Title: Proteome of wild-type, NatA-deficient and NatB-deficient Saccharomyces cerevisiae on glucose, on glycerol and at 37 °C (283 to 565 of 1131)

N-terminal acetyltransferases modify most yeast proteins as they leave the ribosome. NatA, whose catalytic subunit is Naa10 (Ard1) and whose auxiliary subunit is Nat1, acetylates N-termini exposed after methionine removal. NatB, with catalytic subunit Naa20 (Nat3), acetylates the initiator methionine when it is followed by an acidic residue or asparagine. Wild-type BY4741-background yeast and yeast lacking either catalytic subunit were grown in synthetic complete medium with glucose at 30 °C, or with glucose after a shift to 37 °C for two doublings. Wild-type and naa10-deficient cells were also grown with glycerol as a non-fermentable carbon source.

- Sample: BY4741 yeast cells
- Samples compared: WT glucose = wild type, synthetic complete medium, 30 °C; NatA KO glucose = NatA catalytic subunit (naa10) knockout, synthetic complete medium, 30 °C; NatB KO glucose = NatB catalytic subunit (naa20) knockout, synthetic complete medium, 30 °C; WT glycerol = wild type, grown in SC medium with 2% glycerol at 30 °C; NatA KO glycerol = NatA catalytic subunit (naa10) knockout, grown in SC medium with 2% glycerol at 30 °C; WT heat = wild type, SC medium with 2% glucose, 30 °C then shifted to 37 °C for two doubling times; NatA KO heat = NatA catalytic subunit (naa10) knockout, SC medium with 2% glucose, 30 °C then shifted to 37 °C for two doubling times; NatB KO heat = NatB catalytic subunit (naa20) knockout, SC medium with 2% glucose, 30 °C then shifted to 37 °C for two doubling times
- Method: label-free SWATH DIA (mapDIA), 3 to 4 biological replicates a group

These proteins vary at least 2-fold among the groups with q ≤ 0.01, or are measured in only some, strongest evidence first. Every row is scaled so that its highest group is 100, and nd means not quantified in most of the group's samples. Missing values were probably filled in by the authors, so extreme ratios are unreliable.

gene_name	name	WT glucose	NatA KO glucose	NatB KO glucose	WT glycerol	NatA KO glycerol	WT heat	NatA KO heat	NatB KO heat
FUR1	Uracil phosphoribosyltransferase	69	37	46	65	28	100	49	62
BNA6	Nicotinate-nucleotide pyrophosphorylase [carboxylating]	34	20	48	100	52	47	38	66
SPF1	Endoplasmic reticulum transmembrane helix translocase	43	58	29	28	28	60	100	50
RPL8A	Large ribosomal subunit protein eL8A	100	87	33	96	72	65	19	19
MAD2	Mitotic spindle checkpoint component MAD2	61	49	67	15	28	100	77	98
HSP31	Glutathione-independent glyoxalase HSP31	17	23	43	68	100	28	55	53
YGP1	Protein YGP1	20	30	77	65	93	34	54	100
OYE2	NADPH dehydrogenase 2	47	78	82	25	34	65	72	100
3/YOR133W/YDR385W/reverse_YOL049W		94	100	9	4	4	4	3	13
DBP2	ATP-dependent RNA helicase DBP2	100	99	70	29	32	98	83	59
RNR2	Ribonucleoside-diphosphate reductase small chain 1	31	31	55	47	100	32	47	100
CPS1	Carboxypeptidase S	22	29	24	63	100	33	68	35
BCY1	cAMP-dependent protein kinase regulatory subunit	24	27	31	93	100	27	29	30
MCM3	DNA replication licensing factor MCM3	90	100	87	20	23	30	32	53
DED1	ATP-dependent RNA helicase DED1	76	77	58	48	38	99	100	62
ADE17	Bifunctional purine biosynthesis protein ADE17	76	100	42	17	16	33	45	44
PYC1	Pyruvate carboxylase 1	37	38	25	100	62	57	50	35
2/YOL086C/YMR303C		10	21	4	100	27	10	28	8
CIT2	Citrate synthase, peroxisomal	53	80	42	39	47	71	100	39
LSM2	LSM complex subunit LSM2	63	90	100	12	38	21	28	52
NHP6B	Non-histone chromosomal protein 6B	32	26	49	100	72	33	22	27
DAP2	Dipeptidyl aminopeptidase B	46	53	43	90	100	33	51	40
FAS1	Fatty acid synthase subunit beta	52	38	31	100	63	57	41	37
HFD1	Fatty aldehyde dehydrogenase HFD1	22	20	18	72	100	25	27	34
PCS60	Oxalate--CoA ligase	32	18	18	100	85	45	31	41
LEU4	2-isopropylmalate synthase	40	33	32	100	79	35	42	32
STE24	CAAX prenyl protease 1	50	58	61	17	34	42	52	100
YIL002W-A	Uncharacterized protein YIL002W-A	49	66	100	13	12	12	31	49
COX5B	Cytochrome c oxidase subunit 5B, mitochondrial	45	29	100	20	20	18	31	88
ODC2	Mitochondrial 2-oxodicarboxylate carrier 2	71	74	60	42	33	82	100	64
ARO1	Pentafunctional AROM polypeptide	67	64	36	92	83	71	100	40
TCB2	Tricalbin-2	84	82	57	46	30	100	90	60
PET123	Small ribosomal subunit protein mS26	34	40	35	100	82	28	43	18
DAK1	Dihydroxyacetone kinase 1	32	31	24	100	92	53	56	35
2/YOR153W/YDR406W		58	75	58	26	21	45	58	100
DCS1	m7GpppX diphosphatase	24	26	27	62	100	29	47	35
MRPL1	Large ribosomal subunit protein uL1m	46	45	55	100	88	34	27	28
CMK1	Calcium/calmodulin-dependent protein kinase I	15	19	14	87	100	27	9	17
RAS2	Ras-like protein 2	24	27	26	100	89	36	34	28
IRC24	Benzil reductase ((S)-benzoin forming) IRC24	31	35	38	100	73	35	33	48
PMU1	Probable phosphoglycerate mutase PMU1	96	100	74	19	15	63	40	64
2/YOR167C/YLR264W		66	100	55	11	16	32	40	44
YDL124W	NADPH-dependent alpha-keto amide reductase	21	23	31	86	100	31	35	33
URA2	Multifunctional protein URA2	92	43	43	83	46	100	36	57
EMI2	Putative glucokinase-2	29	32	20	65	100	28	30	45
PHO88	SRP-independent targeting protein 3	64	80	74	21	40	56	75	100
MKT1	Post-transcriptional regulator MKT1	94	100	70	37	27	87	82	58
2/YNL031C/YBR010W		75	59	100	47	20	71	40	38
HBN1	Putative nitroreductase HBN1	20	29	51	71	48	37	62	100
RMT2	Protein arginine N-methyltransferase 2	79	100	39	15	15	41	16	18
NOP7	Pescadillo homolog	81	78	49	34	35	85	100	69
DNM1	Dynamin-related protein DNM1	42	37	31	100	91	38	37	40
ABP1	Actin-binding protein	42	34	47	100	71	42	27	35
KAR2	Endoplasmic reticulum chaperone BiP	31	33	64	33	32	67	79	100
GUA1	GMP synthase [glutamine-hydrolyzing]	82	64	68	51	35	100	76	67
RNR1	Ribonucleoside-diphosphate reductase large chain 1	100	81	91	25	24	60	48	81
MSC3	Meiotic sister-chromatid recombination protein 3	17	19	31	82	100	17	21	35
HMG1	3-hydroxy-3-methylglutaryl-coenzyme A reductase 1	11	11	7	40	100	45	21	27
TUF1	Elongation factor Tu, mitochondrial	30	31	31	100	100	32	41	32
TIF3	Eukaryotic translation initiation factor 4B	54	100	74	16	23	33	30	31
FKS1	1,3-beta-glucan synthase component FKS1	100	78	58	31	28	82	84	56
HHO1	Histone H1	77	46	58	100	62	45	26	24
PRD1	Saccharolysin	61	100	98	16	32	27	40	68
ADE13	Adenylosuccinate lyase	64	100	51	13	33	30	42	46
ERG27	3-keto-steroid reductase ERG27	55	44	67	25	26	49	37	100
BDH1	(R,R)-butanediol dehydrogenase	22	17	26	78	100	43	27	56
APA1	Protein APA1	55	58	50	42	35	93	100	68
ERO1	Endoplasmic oxidoreductin-1	43	72	55	26	37	63	100	97
GLT1	Glutamate synthase [NADH]	92	55	49	83	31	100	34	60
ETT1	Enhancer of translation termination 1	77	68	100	26	29	52	52	77
TIF11	Eukaryotic translation initiation factor 1A	64	100	90	17	29	33	50	57
CWP1	Cell wall protein CWP1	39	15	37	63	96	83	32	100
ADE3	C-1-tetrahydrofolate synthase, cytoplasmic	82	94	74	53	35	91	100	85
TMA19	Translationally-controlled tumor protein homolog	78	86	100	25	26	64	60	68
UBC13	Ubiquitin-conjugating enzyme E2 13	47	50	100	22	33	23	29	61
SPE3	Spermidine synthase SPE3	100	96	37	78	70	99	39	32
KRE6	Beta-glucan synthesis-associated protein KRE6	77	75	72	49	38	98	100	67
TUB1	Tubulin alpha-1 chain	42	43	28	100	89	74	52	54
YBR085C-A	Uncharacterized protein YBR085C-A	30	89	93	22	38	21	53	100
DDP1	Diphosphoinositol polyphosphate phosphohydrolase DDP1	22	25	15	100	65	22	33	32
TIM23	Mitochondrial import inner membrane translocase subunit TIM23	100	75	32	34	26	50	15	8
SDS23	Protein SDS23	50	55	21	79	100	49	46	41
BGL2	Glucan 1,3-beta-glucosidase	28	33	41	94	100	29	44	45
YMR074C	Uncharacterized protein YMR074C	38	41	100	30	34	35	35	70
COX20	Cytochrome c oxidase assembly protein COX20, mitochondrial	48	46	81	99	100	41	35	95
BNA1	3-hydroxyanthranilate 3,4-dioxygenase	36	18	26	100	45	63	52	46
HTB2	Histone H2B.2	65	27	100	25	13	53	22	30
CCT6	T-complex protein 1 subunit zeta	68	100	48	32	33	55	25	23
PNC1	Nicotinamidase	29	25	56	100	53	47	21	70
HSP104	Heat shock protein 104	16	13	19	83	100	52	38	50
POS5	NADH kinase POS5, mitochondrial	33	24	35	100	75	39	17	38
RPL33A	Large ribosomal subunit protein eL33A	93	27	100	18	24	37	49	52
IDP1	Isocitrate dehydrogenase [NADP], mitochondrial	69	66	45	100	54	69	69	30
YMR315W	Uncharacterized protein YMR315W	32	28	38	100	71	41	35	36
GLN1	Glutamine synthetase	82	69	40	37	36	100	55	39
KTI12	Protein KTI12	43	67	95	26	26	37	78	100
2/YOL086C/YBR145W		68	100	78	18	20	51	42	50
RFA3	Replication factor A protein 3	31	41	29	56	100	34	74	29
RIX1	Pre-rRNA-processing protein RIX1	62	19	48	21	37	100	41	86
SSM4	ERAD-associated E3 ubiquitin-protein ligase DOA10	46	58	23	60	65	75	100	41
YLR225C	Uncharacterized SVF1-like protein YLR225C	52	49	74	23	22	23	67	100
YET3	Endoplasmic reticulum transmembrane protein 3	35	36	15	93	100	53	24	72
NOT5	General negative regulator of transcription subunit 5	61	100	46	18	23	34	30	41
SCJ1	DnaJ-related protein SCJ1	61	66	73	35	45	88	89	100
PMT4	Dolichyl-phosphate-mannose--protein mannosyltransferase 4	74	60	23	75	82	100	93	55
SAM4	Homocysteine S-methyltransferase 2	78	74	55	41	43	97	100	61
SSB1	Ribosome-associated molecular chaperone SSB1	98	100	99	30	31	89	84	64
KEL1	Kelch repeat-containing protein 1	58	46	30	90	100	69	50	39
AYR1	NADPH-dependent 1-acyldihydroxyacetone phosphate reductase	55	63	100	32	69	17	35	87
3/YNL009W/YLR174W/YDL066W		50	57	47	100	86	32	44	26
ZEO1	Protein ZEO1	57	58	100	21	20	31	35	69
RRP14	Ribosomal RNA-processing protein 14	71	74	100	34	43	65	97	55
DEF1	RNA polymerase II degradation factor 1	53	100	46	21	29	13	10	9
ARO7	Chorismate mutase	72	74	71	45	39	99	100	75
TPS2	Trehalose-phosphatase	29	28	32	84	100	28	36	44
GRX2	Glutaredoxin-2	23	25	43	100	95	32	34	46
IMD2	Inosine-5'-monophosphate dehydrogenase 2	39	62	100	13	19	19	32	45
SRP40	Suppressor protein SRP40	52	100	56	18	20	32	51	35
SET2	Histone-lysine N-methyltransferase, H3 lysine-36 specific	97	100	76	42	13	54	54	35
RRP12	Ribosomal RNA-processing protein 12	89	82	52	29	37	80	100	71
DAP1	Damage response protein 1	33	21	62	83	100	38	37	53
2/YLR333C/YGR027C		99	100	13	50	51	58	47	27
YBR056W	Uncharacterized glycosyl hydrolase YBR056W	35	32	42	78	100	33	39	50
TDH3	Glyceraldehyde-3-phosphate dehydrogenase 3	86	100	17	20	42	55	19	13
2/YPL119C/YOR204W		70	73	55	42	40	91	100	65
HSP82	ATP-dependent molecular chaperone HSP82	27	24	44	28	25	100	85	100
PDC1	Pyruvate decarboxylase isozyme 1	54	76	100	24	28	56	59	90
RIM1	Single-stranded DNA-binding protein RIM1, mitochondrial	41	43	59	92	100	40	35	43
LEU9	2-isopropylmalate synthase 2, mitochondrial	88	54	25	21	18	99	100	40
TPM1	Tropomyosin-1	60	100	68	21	14	35	41	47
2/YHR055C/YHR053C		37	58	100	19	31	34	32	69
VTC3	Vacuolar transporter chaperone 3 complex subunit 3	73	100	35	23	16	44	28	34
MES1	Methionine--tRNA ligase, cytoplasmic	87	100	75	27	28	58	77	65
ADH6	NADP-dependent alcohol dehydrogenase 6	30	45	32	76	48	51	100	50
RPA49	DNA-directed RNA polymerase I subunit RPA49	85	100	29	47	38	79	64	30
ADE12	Adenylosuccinate synthetase	80	100	68	20	31	32	43	70
MPD1	Protein disulfide-isomerase MPD1	46	34	100	45	47	31	18	68
TAH1	TPR repeat-containing protein associated with Hsp90	25	39	27	42	38	52	100	38
SRO9	RNA-binding protein SRO9	66	79	87	42	32	92	100	58
CMD1	Calmodulin	49	97	100	22	38	24	55	51
MDM38	Mitochondrial distribution and morphology protein 38	38	57	30	59	100	30	54	33
GDH1	NADP-specific glutamate dehydrogenase 1	61	100	57	47	21	63	54	47
2/YNL308C/reverse_YJR122W		55	76	100	18	18	44	39	66
PYK2	Pyruvate kinase 2	30	32	40	100	94	33	64	56
MAM33	Mitochondrial acidic protein MAM33	38	63	60	100	92	33	47	51
RPL5	Large ribosomal subunit protein uL18	79	100	83	18	27	42	51	52
FET5	Iron transport multicopper oxidase FET5	39	44	42	98	100	34	36	37
SGT2	Small glutamine-rich tetratricopeptide repeat-containing protein 2	55	75	100	28	27	79	92	84
NTF2	Nuclear transport factor 2	69	90	100	15	35	31	42	76
PAN5	2-dehydropantoate 2-reductase	79	82	79	44	40	77	88	100
SPT15	TATA-box-binding protein	84	60	36	100	82	71	45	37
ECM1	Shuttling pre-60S factor ECM1	70	100	98	22	22	45	55	47
MIS1	C-1-tetrahydrofolate synthase, mitochondrial	100	99	70	38	34	87	84	66
UGP1	UTP--glucose-1-phosphate uridylyltransferase	25	22	28	75	100	37	41	38
REE1	Regulation of enolase protein 1	24	25	35	84	100	34	63	50
MRP4	Small ribosomal subunit protein uS2m	54	60	36	100	79	38	25	21
NFS1	Cysteine desulfurase, mitochondrial	36	39	31	80	100	46	63	34
LYS2	L-2-aminoadipate reductase	64	65	38	50	45	76	100	55
KRI1	Protein KRI1	71	88	100	33	43	70	90	66
RPC53	DNA-directed RNA polymerase III subunit RPC4	67	79	100	31	38	62	66	76
GRH1	GRASP65 homolog protein 1	29	47	22	28	100	48	23	20
YFR006W	Uncharacterized peptidase YFR006W	29	35	31	85	100	40	51	44
YKR018C	IML2-like protein YKR018C	40	48	34	96	100	51	67	45
2/YPL106C/YBR169C		64	79	78	44	41	73	100	80
NSR1	Nuclear localization sequence-binding protein	83	100	81	21	29	56	52	44
PRP43	Pre-mRNA-splicing factor ATP-dependent RNA helicase PRP43	81	68	53	36	42	91	100	88
MRPL40	Large ribosomal subunit protein uL24m	53	42	53	100	83	36	31	26
NOP15	Ribosome biogenesis protein 15	72	95	100	14	18	28	38	42
YML079W	Uncharacterized protein YML079W	62	63	54	100	96	53	39	32
AIM45	Probable electron transfer flavoprotein subunit alpha, mitochondrial	46	43	42	100	91	53	40	43
ERG6	Sterol 24-C-methyltransferase ERG6	31	28	36	100	54	37	31	50
GAL83	SNF1 protein kinase subunit beta-3	58	71	100	22	20	40	33	73
GCV2	Glycine dehydrogenase (decarboxylating), mitochondrial	83	100	83	32	31	71	76	61
DUG1	Cys-Gly metallodipeptidase DUG1	31	43	38	100	90	43	45	37
LAP3	Cysteine proteinase 1, mitochondrial	43	65	46	92	100	36	69	45
CCW14	Covalently-linked cell wall protein 14	17	16	21	80	100	42	50	70
LSB1	LAS seventeen-binding protein 1	65	63	96	57	38	91	100	91
TOH1	Probable circularly permuted 1,3-beta-glucanase YJL171C	31	43	37	56	49	44	100	65
JIP5	WD repeat-containing protein JIP5	81	100	79	19	25	35	53	96
RPL10	Large ribosomal subunit protein uL16	85	100	45	46	44	54	38	19
RNR4	Ribonucleoside-diphosphate reductase small chain 2	29	36	57	64	100	44	58	91
RPL30	Large ribosomal subunit protein eL30	100	70	10	17	21	27	25	33
ASF1	Histone chaperone ASF1	39	56	39	56	100	43	67	38
SAM2	S-adenosylmethionine synthase 2	87	44	38	100	60	91	40	46
WRS1	Tryptophan--tRNA ligase, cytoplasmic	100	91	78	23	32	56	49	63
DCP1	mRNA-decapping enzyme subunit 1	93	42	100	81	48	97	26	84
RIA1	Ribosome assembly protein 1	100	88	24	72	81	65	68	30
NOP56	Nucleolar protein 56	98	100	76	30	35	68	81	72
ATG42	Vacuolar serine-type carboxypeptidase ATG42	27	24	50	55	100	38	47	52
HIS5	Histidinol-phosphate aminotransferase	47	56	36	35	36	45	100	43
YJL068C	S-formylglutathione hydrolase	31	26	30	82	100	39	35	45
TOM40	Mitochondrial import receptor subunit TOM40	47	74	57	65	100	48	74	43
GRX1	Glutaredoxin-1	24	23	41	90	100	42	51	58
TEF4	Elongation factor 1-gamma 2	100	90	83	28	32	73	66	60
GBP2	Serine/arginine (SR)-type shuttling mRNA binding protein GBP2	65	100	73	16	15	27	37	42
CUB1	Cu(2+) suppressing and bleomycin sensitive protein 1	34	41	33	74	100	38	51	49
2/YPL036W/YGL008C		60	53	43	65	29	100	95	74
ACT1	Actin	39	30	24	100	98	76	63	56
DHH1	ATP-dependent RNA helicase DHH1	69	78	47	60	82	71	100	48
APT1	Adenine phosphoribosyltransferase 1	49	100	58	24	56	31	55	38
RCL1	rRNA processing protein RCL1	81	66	57	24	49	100	83	76
BNA4	Kynurenine 3-monooxygenase	42	37	73	56	30	42	36	100
APE2	Aminopeptidase 2, mitochondrial	29	28	31	54	100	33	39	42
YPT31	GTP-binding protein YPT31/YPT8	59	52	73	23	23	72	39	100
FMP10	Uncharacterized mitochondrial membrane protein FMP10	39	52	84	76	100	32	40	49
MIC10	MICOS complex subunit MIC10	50	49	90	100	82	48	35	69
YPL067C	Uncharacterized protein YPL067C	23	34	43	52	100	37	47	52
MSC6	Meiotic sister-chromatid recombination protein 6, mitochondrial	44	52	42	94	100	40	62	35
YHR097C	Uncharacterized protein YHR097C	37	13	57	65	100	23	17	20
MRPL17	Large ribosomal subunit protein mL46	29	40	52	100	11	22	22	17
BBC1	Myosin tail region-interacting protein MTI1	30	38	42	98	100	42	51	42
BUR6	Negative cofactor 2 complex subunit alpha	60	54	100	44	45	31	24	60
HTS1	Histidine--tRNA ligase, mitochondrial	83	100	78	37	41	77	92	84
TRM82	tRNA (guanine-N(7)-)-methyltransferase non-catalytic subunit TRM82	99	100	68	25	21	49	33	54
FMP52	Protein FMP52, mitochondrial	58	52	54	100	96	48	36	51
MRPS35	Small ribosomal subunit protein mS45	70	58	39	100	89	26	34	28
HRI1	Protein HRI1	71	81	100	41	46	98	97	87
GIM3	Prefoldin subunit 4	45	62	100	22	25	26	25	73
2/YHR044C/YHR043C		33	27	55	100	87	45	49	64
TRX1	Thioredoxin-1	46	73	100	23	32	24	26	55
CDC33	Eukaryotic translation initiation factor 4E	90	100	44	46	46	51	46	24
IFA38	Very-long-chain 3-oxoacyl-CoA reductase	48	60	45	25	52	32	77	100
4/YLR134W/YLR044C/YGR087C/YDL080C		74	100	27	36	34	70	48	30
ARL1	ADP-ribosylation factor-like protein 1	83	72	30	70	98	100	79	54
RNQ1	[PIN+] prion protein RNQ1	26	30	28	80	100	40	50	46
TCB1	Tricalbin-1	43	34	31	95	100	56	51	48
WWM1	WW domain-containing protein WWM1	56	34	100	53	32	73	70	86
SKI6	Exosome complex component SKI6	77	36	100	43	36	46	30	69
RSM24	Small ribosomal subunit protein mS35	46	52	55	100	84	40	41	28
RAD23	UV excision repair protein RAD23	59	91	100	22	30	32	51	61
HEM2	Delta-aminolevulinic acid dehydratase	40	40	31	100	84	55	52	46
2/YPL240C/YMR186W		61	55	81	48	34	100	81	96
HPA3	D-amino-acid N-acetyltransferase HPA3	41	31	65	100	85	62	45	79
MRP21	Small ribosomal subunit protein bS21m	45	41	55	100	84	41	50	33
MRD1	Multiple RNA-binding domain-containing protein 1	96	97	90	41	40	92	100	79
RPB8	DNA-directed RNA polymerases I, II, and III subunit RPABC3	52	100	69	19	29	39	55	55
PHO8	Repressible alkaline phosphatase	50	71	37	88	81	68	100	53
ADH2	Alcohol dehydrogenase 2	100	93	80	44	60	21	24	18
ADH5	Alcohol dehydrogenase 5	100	93	33	84	49	67	74	33
CDC60	Leucine--tRNA ligase, cytoplasmic	79	100	63	34	39	64	85	60
SNU13	13 kDa ribonucleoprotein-associated protein	86	100	73	25	33	63	67	55
REX2	Oligoribonuclease, mitochondrial	46	34	44	76	100	52	35	50
PHB2	Prohibitin-2	49	60	76	73	100	36	38	42
MTD1	Methylenetetrahydrofolate dehydrogenase [NAD(+)]	56	80	59	39	54	71	100	87
CSR1	Phosphatidylinositol transfer protein CSR1	76	71	93	37	39	65	76	100
SCP1	Transgelin	67	61	100	52	19	26	18	30
HOM3	Aspartokinase	53	55	34	59	50	67	100	52
2/YPL198W/YGL076C		67	100	90	27	35	53	63	61
PAB1	Polyadenylate-binding protein, cytoplasmic and nuclear	60	100	44	15	38	26	30	22
PDB1	Pyruvate dehydrogenase E1 component subunit beta, mitochondrial	48	46	41	100	88	54	51	38
RPL31A	Large ribosomal subunit protein eL31A	82	73	74	83	73	100	67	22
YER010C	4-hydroxy-4-methyl-2-oxoglutarate aldolase	39	37	46	100	84	37	25	43
NOP10	H/ACA ribonucleoprotein complex subunit NOP10	87	100	76	71	56	93	60	20
MAS1	Mitochondrial-processing peptidase subunit beta	47	79	52	83	100	50	75	43
LEU1	3-isopropylmalate dehydratase	83	100	61	16	21	22	23	43
GSC2	1,3-beta-glucan synthase component GSC2	18	27	27	81	68	21	100	83
SSQ1	Iron-sulfur cluster biogenesis chaperone, mitochondrial	37	47	55	71	100	41	36	48
STT3	Dolichyl-diphosphooligosaccharide--protein glycosyltransferase subunit STT3	70	99	72	21	48	44	68	100
ABF2	ARS-binding factor 2, mitochondrial	44	55	72	72	100	35	39	49
MRPL19	Large ribosomal subunit protein uL11m	40	32	46	100	97	39	29	19
EMC5	ER membrane protein complex subunit 5	63	74	74	20	54	57	75	100
EXG2	Glucan 1,3-beta-glucosidase 2	85	77	70	22	31	66	75	100
PIH1	Protein interacting with Hsp90 1	70	45	100	45	36	50	28	77
MAP1	Methionine aminopeptidase 1	63	100	60	29	34	64	78	71
PTC7	Protein phosphatase 2C homolog 7, mitochondrial	42	38	45	100	92	50	45	36
IMD3	Inosine-5'-monophosphate dehydrogenase 3	63	37	47	100	67	82	43	66
DIC1	Mitochondrial dicarboxylate transporter	77	72	70	100	81	43	32	59
FES1	Hsp70 nucleotide exchange factor FES1	85	98	99	27	36	57	59	100
SCW4	Probable family 17 glucosidase SCW4	42	48	100	44	50	33	43	97
IPI3	Pre-rRNA-processing protein IPI3	100	88	68	22	41	69	73	86
2/YER102W/YBL072C		81	100	38	46	41	68	58	30
BNA3	Probable kynurenine--oxoglutarate transaminase BNA3	50	35	36	100	74	44	39	46
2/YHR010W/YDR471W		73	100	100	25	25	37	47	49
2/YML056C/YLR432W		88	57	63	61	43	100	37	65
PRC1	Carboxypeptidase Y	47	77	97	61	100	33	52	71
PIS1	CDP-diacylglycerol--inositol 3-phosphatidyltransferase	59	49	64	35	41	65	74	100
CPR3	Peptidyl-prolyl cis-trans isomerase C, mitochondrial	39	41	45	100	85	58	40	43
HSP78	Heat shock protein 78, mitochondrial	22	24	30	73	100	46	57	47
TPA1	Prolyl 3,4-dihydroxylase TPA1	89	75	75	45	43	100	93	91
HCA4	ATP-dependent RNA helicase HCA4	77	70	50	37	45	90	100	70
2/YLR460C/YCR102C		37	27	30	100	80	70	62	30
PLB1	Lysophospholipase 1	23	24	41	72	100	50	88	67
YIL108W	Putative zinc metalloproteinase YIL108W	42	35	28	71	100	43	42	45